Title: Proteome of human MIA PaCa-2 pancreatic cancer cells treated with the LAT1 inhibitor JPH203, alone or with the AKT inhibitor MK-2206

MIA PaCa-2 is a human pancreatic ductal adenocarcinoma cell line. JPH203 selectively blocks LAT1 (SLC7A5), a transporter that brings large neutral amino acids such as leucine into cells, so treated cells experience a form of amino acid restriction. MK-2206 is an allosteric inhibitor of the AKT kinases, which the study proposes help cells adapt to LAT1 blockade. Cells were left untreated, given JPH203 alone, or given JPH203 together with MK-2206, and their whole proteomes were compared.

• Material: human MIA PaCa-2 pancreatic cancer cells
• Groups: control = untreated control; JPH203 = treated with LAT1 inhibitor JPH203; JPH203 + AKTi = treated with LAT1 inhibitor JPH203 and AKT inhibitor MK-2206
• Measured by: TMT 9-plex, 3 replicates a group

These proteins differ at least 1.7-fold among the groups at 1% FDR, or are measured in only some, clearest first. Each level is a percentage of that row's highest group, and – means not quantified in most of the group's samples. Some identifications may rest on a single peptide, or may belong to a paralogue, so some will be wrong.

APOD (Apolipoprotein D) [P05090]: control = 17, JPH203 = 30, JPH203 + AKTi = 100; SREBF2 (Sterol regulatory element-binding protein 2) [Q12772]: control = 31, JPH203 = 36, JPH203 + AKTi = 100; SLC20A1 (Sodium-dependent phosphate transporter 1) [Q8WUM9]: control = 33, JPH203 = 42, JPH203 + AKTi = 100; SLC38A2 (Sodium-coupled neutral amino acid symporter 2) [Q96QD8]: control = 34, JPH203 = 44, JPH203 + AKTi = 100; NBR1 (Next to BRCA1 gene 1 protein) [Q14596]: control = 37, JPH203 = 34, JPH203 + AKTi = 100; sp_UBE2C_HUMAN_: control = 100, JPH203 = 41, JPH203 + AKTi = 36; APOE (Apolipoprotein E) [P02649]: control = 37, JPH203 = 43, JPH203 + AKTi = 100; CDC20 (Cell division cycle protein 20 homolog) [Q12834]: control = 100, JPH203 = 38, JPH203 + AKTi = 33; RRM2 (Ribonucleoside-diphosphate reductase subunit M2) [P31350]: control = 100, JPH203 = 48, JPH203 + AKTi = 38; MAP1LC3B (Microtubule-associated protein 1 light chain 3 beta) [Q9GZQ8]: control = 41, JPH203 = 49, JPH203 + AKTi = 100; NDFIP1 (NEDD4 family-interacting protein 1) [Q9BT67]: control = 43, JPH203 = 43, JPH203 + AKTi = 100.
HELLS (Lymphoid-specific helicase) [Q9NRZ9]: control = 100, JPH203 = 60, JPH203 + AKTi = 42; BUB1 (Mitotic checkpoint serine/threonine-protein kinase BUB1) [O43683]: control = 100, JPH203 = 45, JPH203 + AKTi = 33; SCD (Stearoyl-CoA desaturase) [O00767]: control = 42, JPH203 = 36, JPH203 + AKTi = 100; VGF (Neurosecretory protein VGF) [O15240]: control = 41, JPH203 = 67, JPH203 + AKTi = 100; TRIB3 (Tribbles homolog 3) [Q96RU7]: control = 39, JPH203 = 99, JPH203 + AKTi = 100; CCNB1 (G2/mitotic-specific cyclin-B1) [P14635]: control = 100, JPH203 = 52, JPH203 + AKTi = 48; TMEM59 (Transmembrane protein 59) [Q9BXS4]: control = 41, JPH203 = 40, JPH203 + AKTi = 100; CKS1B (Cyclin-dependent kinases regulatory subunit 1) [P61024]: control = 100, JPH203 = 44, JPH203 + AKTi = 36; APLP2 (Amyloid beta precursor like protein 2) [Q06481]: control = 51, JPH203 = 51, JPH203 + AKTi = 100; CDKN3 (Cyclin-dependent kinase inhibitor 3) [Q16667]: control = 100, JPH203 = 39, JPH203 + AKTi = 39; TK1 (Thymidine kinase, cytosolic) [P04183]: control = 100, JPH203 = 48, JPH203 + AKTi = 46.
HMOX1 (Heme oxygenase 1) [P09601]: control = 50, JPH203 = 65, JPH203 + AKTi = 100; MT2A (Metallothionein-2) [P02795]: control = 100, JPH203 = 37, JPH203 + AKTi = 76; ANLN (Anillin) [Q9NQW6]: control = 100, JPH203 = 59, JPH203 + AKTi = 53; APP (Amyloid-beta precursor protein) [P05067]: control = 54, JPH203 = 56, JPH203 + AKTi = 100; TOP2A (DNA topoisomerase 2-alpha) [P11388]: control = 100, JPH203 = 65, JPH203 + AKTi = 54; ORC6 (Origin recognition complex subunit 6) [Q9Y5N6]: control = 100, JPH203 = 49, JPH203 + AKTi = 38; SLC2A3 (Solute carrier family 2, facilitated glucose transporter member 3) [P11169]: control = 49, JPH203 = 61, JPH203 + AKTi = 100; LRP10 (Low-density lipoprotein receptor-related protein 10) [Q7Z4F1]: control = 34, JPH203 = 39, JPH203 + AKTi = 100; SYNE1 (Nesprin-1) [Q8NF91]: control = 43, JPH203 = 33, JPH203 + AKTi = 100; sp_ALBU_BOVIN_: control = 49, JPH203 = 33, JPH203 + AKTi = 100; SQSTM1 (Sequestosome-1) [Q13501]: control = 53, JPH203 = 53, JPH203 + AKTi = 100.
KIF20A (Kinesin-like protein KIF20A) [O95235]: control = 100, JPH203 = 47, JPH203 + AKTi = 47; NDC80 (Kinetochore protein NDC80 homolog) [O14777]: control = 100, JPH203 = 54, JPH203 + AKTi = 55; UBE2T (Ubiquitin-conjugating enzyme E2 T) [Q9NPD8]: control = 100, JPH203 = 51, JPH203 + AKTi = 45; PATJ (InaD-like protein) [Q8NI35]: control = 42, JPH203 = 35, JPH203 + AKTi = 100; MAGED1 (Melanoma-associated antigen D1) [Q9Y5V3]: control = 100, JPH203 = 36, JPH203 + AKTi = 52; SLC7A11 (Cystine/glutamate transporter) [Q9UPY5]: control = 44, JPH203 = 81, JPH203 + AKTi = 100; ECT2 (Protein ECT2) [Q9H8V3]: control = 100, JPH203 = 67, JPH203 + AKTi = 54; PCLAF (PCNA-associated factor) [Q15004]: control = 100, JPH203 = 48, JPH203 + AKTi = 43; SLC16A6 (Monocarboxylate transporter 7) [O15403]: control = 34, JPH203 = 39, JPH203 + AKTi = 100; TYMS (Thymidylate synthase) [P04818]: control = 100, JPH203 = 53, JPH203 + AKTi = 50; UHRF1 (E3 ubiquitin-protein ligase UHRF1) [Q96T88]: control = 100, JPH203 = 64, JPH203 + AKTi = 53.
MIEF2 (Mitochondrial dynamics protein MID49) [Q96C03]: control = 100, JPH203 = 52, JPH203 + AKTi = 53; CCPG1 (Cell cycle progression protein 1) [Q9ULG6]: control = 49, JPH203 = 60, JPH203 + AKTi = 100; LDLR (Low-density lipoprotein receptor) [P01130]: control = 57, JPH203 = 64, JPH203 + AKTi = 100; DLGAP5 (Disks large-associated protein 5) [Q15398]: control = 100, JPH203 = 54, JPH203 + AKTi = 56; PDCD4 (Programmed cell death protein 4) [Q53EL6]: control = 57, JPH203 = 62, JPH203 + AKTi = 100; KIF2C (Kinesin-like protein KIF2C) [Q99661]: control = 100, JPH203 = 62, JPH203 + AKTi = 56; ITM2B (Integral membrane protein 2B) [Q9Y287]: control = 43, JPH203 = 42, JPH203 + AKTi = 100; MT1E (Metallothionein-1E) [P04732]: control = 100, JPH203 = 44, JPH203 + AKTi = 95; FANCI (Fanconi anemia group I protein) [Q9NVI1]: control = 100, JPH203 = 63, JPH203 + AKTi = 52; NUF2 (Kinetochore protein Nuf2) [Q9BZD4]: control = 100, JPH203 = 55, JPH203 + AKTi = 57; TAX1BP1 (Tax1-binding protein 1) [Q86VP1]: control = 56, JPH203 = 62, JPH203 + AKTi = 100.
SERINC1 (Serine incorporator 1) [Q9NRX5]: control = 55, JPH203 = 56, JPH203 + AKTi = 100; GTSE1 (G2 and S phase-expressed protein 1) [Q9NYZ3]: control = 100, JPH203 = 45, JPH203 + AKTi = 43; TMA7 (Translation machinery-associated protein 7) [Q9Y2S6]: control = 100, JPH203 = 57, JPH203 + AKTi = 55; CCNA2 (Cyclin-A2) [P20248]: control = 100, JPH203 = 59, JPH203 + AKTi = 50; CDCA2 (Cell division cycle-associated protein 2) [Q69YH5]: control = 100, JPH203 = 58, JPH203 + AKTi = 56; BUB1B (Mitotic checkpoint serine/threonine-protein kinase BUB1 beta) [O60566]: control = 100, JPH203 = 58, JPH203 + AKTi = 53; COL1A2 (Collagen alpha-2(I) chain) [P08123]: control = 100, JPH203 = 67, JPH203 + AKTi = 51; SHCBP1 (SHC SH2 domain-binding protein 1) [Q8NEM2]: control = 100, JPH203 = 61, JPH203 + AKTi = 55; DNMT1 (DNA (cytosine-5)-methyltransferase 1) [P26358]: control = 100, JPH203 = 77, JPH203 + AKTi = 51; SERINC3 (Serine incorporator 3) [Q13530]: control = 58, JPH203 = 47, JPH203 + AKTi = 100; PLK1 (Serine/threonine-protein kinase PLK1) [P53350]: control = 100, JPH203 = 53, JPH203 + AKTi = 50.
CTSL (Procathepsin L) [P07711]: control = 54, JPH203 = 67, JPH203 + AKTi = 100; MASTL (Serine/threonine-protein kinase greatwall) [Q96GX5]: control = 100, JPH203 = 57, JPH203 + AKTi = 53; AURKA (Aurora kinase A) [O14965]: control = 100, JPH203 = 51, JPH203 + AKTi = 51; SPAG5 (Sperm-associated antigen 5) [Q96R06]: control = 100, JPH203 = 56, JPH203 + AKTi = 57; TCF3 (Transcription factor E2-alpha) [P15923]: control = 100, JPH203 = 62, JPH203 + AKTi = 49; CRIM1 (Cysteine-rich motor neuron 1 protein) [Q9NZV1]: control = 57, JPH203 = 53, JPH203 + AKTi = 100; SSBP3 (Single-stranded DNA-binding protein 3) [Q9BWW4]: control = 100, JPH203 = 55, JPH203 + AKTi = 46; NCOA4 (Nuclear receptor coactivator 4) [Q13772]: control = 55, JPH203 = 57, JPH203 + AKTi = 100; CEP55 (Centrosomal protein of 55 kDa) [Q53EZ4]: control = 100, JPH203 = 56, JPH203 + AKTi = 66; CD63 (CD63 antigen) [P08962]: control = 55, JPH203 = 67, JPH203 + AKTi = 100; SMTN (Smoothelin) [P53814]: control = 100, JPH203 = 43, JPH203 + AKTi = 48.
SESN2 (Sestrin-2) [P58004]: control = 44, JPH203 = 100, JPH203 + AKTi = 99; EIF4EBP2 (Eukaryotic translation initiation factor 4E-binding protein 2) [Q13542]: control = 100, JPH203 = 54, JPH203 + AKTi = 47; TPM2 (Tropomyosin beta chain) [P07951]: control = 100, JPH203 = 65, JPH203 + AKTi = 57; HOXB7 (Homeobox protein Hox-B7) [P09629]: control = 100, JPH203 = 39, JPH203 + AKTi = 57; MRFAP1 (MORF4 family-associated protein 1) [Q9Y605]: control = 100, JPH203 = 60, JPH203 + AKTi = 51; GMNN (Geminin) [O75496]: control = 100, JPH203 = 59, JPH203 + AKTi = 52; AFAP1L2 (Actin filament-associated protein 1-like 2) [Q8N4X5]: control = 100, JPH203 = 39, JPH203 + AKTi = 42; DTL (Denticleless protein homolog) [Q9NZJ0]: control = 100, JPH203 = 68, JPH203 + AKTi = 49; SLC2A12 (Solute carrier family 2, facilitated glucose transporter member 12) [Q8TD20]: control = 64, JPH203 = 48, JPH203 + AKTi = 100; AREG (Amphiregulin) [P15514]: control = 52, JPH203 = 50, JPH203 + AKTi = 100; SLC43A1 (Large neutral amino acids transporter small subunit 3) [O75387]: control = 52, JPH203 = 83, JPH203 + AKTi = 100.
KIAA1143 (Uncharacterized protein KIAA1143) [Q96AT1]: control = 100, JPH203 = 52, JPH203 + AKTi = 58; CDCA7 (Cell division cycle-associated protein 7) [Q9BWT1]: control = 100, JPH203 = 67, JPH203 + AKTi = 54; NIBAN1 (Protein Niban 1) [Q9BZQ8]: control = 50, JPH203 = 90, JPH203 + AKTi = 100; CENATAC (Centrosomal AT-AC splicing factor) [Q86UT8]: control = 55, JPH203 = 100, JPH203 + AKTi = 42; TCF25 (Ribosome quality control complex subunit TCF25) [Q9BQ70]: control = 100, JPH203 = 55, JPH203 + AKTi = 67; NLRP5 (NACHT, LRR and PYD domains-containing protein 5) [P59047]: control = 100, JPH203 = 58, JPH203 + AKTi = 56; CCDC77 (Coiled-coil domain-containing protein 77) [Q9BR77]: control = 100, JPH203 = 55, JPH203 + AKTi = 49; PTTG1 (Securin) [O95997]: control = 100, JPH203 = 50, JPH203 + AKTi = 48; SLBP (Histone RNA hairpin-binding protein) [Q14493]: control = 100, JPH203 = 62, JPH203 + AKTi = 53; SLC43A2 (Large neutral amino acids transporter small subunit 4) [Q8N370]: control = 52, JPH203 = 100, JPH203 + AKTi = 86; H3-4 (Histone H3.1t) [Q16695]: control = 100, JPH203 = 47, JPH203 + AKTi = 54.
SERINC5 (Serine incorporator 5) [Q86VE9]: control = 52, JPH203 = 56, JPH203 + AKTi = 100; MKLN1 (Muskelin) [Q9UL63]: control = 100, JPH203 = 75, JPH203 + AKTi = 58; CAMK2D (Calcium/calmodulin-dependent protein kinase type II subunit delta) [Q13557]: control = 84, JPH203 = 50, JPH203 + AKTi = 100; TTN (Titin) [Q8WZ42]: control = 100, JPH203 = 52, JPH203 + AKTi = 82; TIPIN (TIMELESS-interacting protein) [Q9BVW5]: control = 100, JPH203 = 70, JPH203 + AKTi = 57; LAPTM4A (Lysosomal-associated transmembrane protein 4A) [Q15012]: control = 64, JPH203 = 52, JPH203 + AKTi = 100; CDCA5 (Sororin) [Q96FF9]: control = 100, JPH203 = 84, JPH203 + AKTi = 53; KRBA1 (Protein KRBA1) [A5PL33]: control = 100, JPH203 = 50, JPH203 + AKTi = 64; TFE3 (Transcription factor E3) [P19532]: control = 74, JPH203 = 52, JPH203 + AKTi = 100; PANK1 (Pantothenate kinase 1) [Q8TE04]: control = 100, JPH203 = 55, JPH203 + AKTi = 64; DNA2 (DNA replication ATP-dependent helicase/nuclease DNA2) [P51530]: control = 100, JPH203 = 50, JPH203 + AKTi = 60.
TEDC1 (Tubulin epsilon and delta complex protein 1) [Q86SX3]: control = 100, JPH203 = 71, JPH203 + AKTi = 54; BTBD2 (BTB/POZ domain-containing protein 2) [Q9BX70]: control = 100, JPH203 = 60, JPH203 + AKTi = 56; NME2P1 (Putative nucleoside diphosphate kinase) [O60361]: control = 76, JPH203 = 57, JPH203 + AKTi = 100; ATP8B2 (Phospholipid-transporting ATPase ID) [P98198]: control = 100, JPH203 = 57, JPH203 + AKTi = 51; PTMA (Prothymosin alpha) [P06454]: control = 100, JPH203 = 55, JPH203 + AKTi = 85; SH3BP5L (SH3 domain-binding protein 5-like) [Q7L8J4]: control = 100, JPH203 = 56, JPH203 + AKTi = 93; RAB22A (Ras-related protein Rab-22A) [Q9UL26]: control = 72, JPH203 = 57, JPH203 + AKTi = 100; RBP7 (Retinoid-binding protein 7) [Q96R05]: control = 100, JPH203 = 57, JPH203 + AKTi = 86; sp_CASB_BOVIN_: control = 100, JPH203 = 58, JPH203 + AKTi = 75; OIP5 (Protein Mis18-beta) [O43482]: control = 100, JPH203 = 58, JPH203 + AKTi = 55; RNF14 (E3 ubiquitin-protein ligase RNF14) [Q9UBS8]: control = 100, JPH203 = 57, JPH203 + AKTi = 98.

Proliferation and mitosis proteins such as CDC20, CCNB1, BUB1, TOP2A and RRM2 are highest in untreated cells and lower in both treated groups, in keeping with slowed growth. TRIB3, a stress-induced pseudokinase, rises about equally with JPH203 alone and with the combination. The combination group shows the highest levels of the autophagy proteins MAP1LC3B and NBR1, the amino acid transporter SLC38A2, and the sterol and lipid regulators SREBF2, SCD and APOE.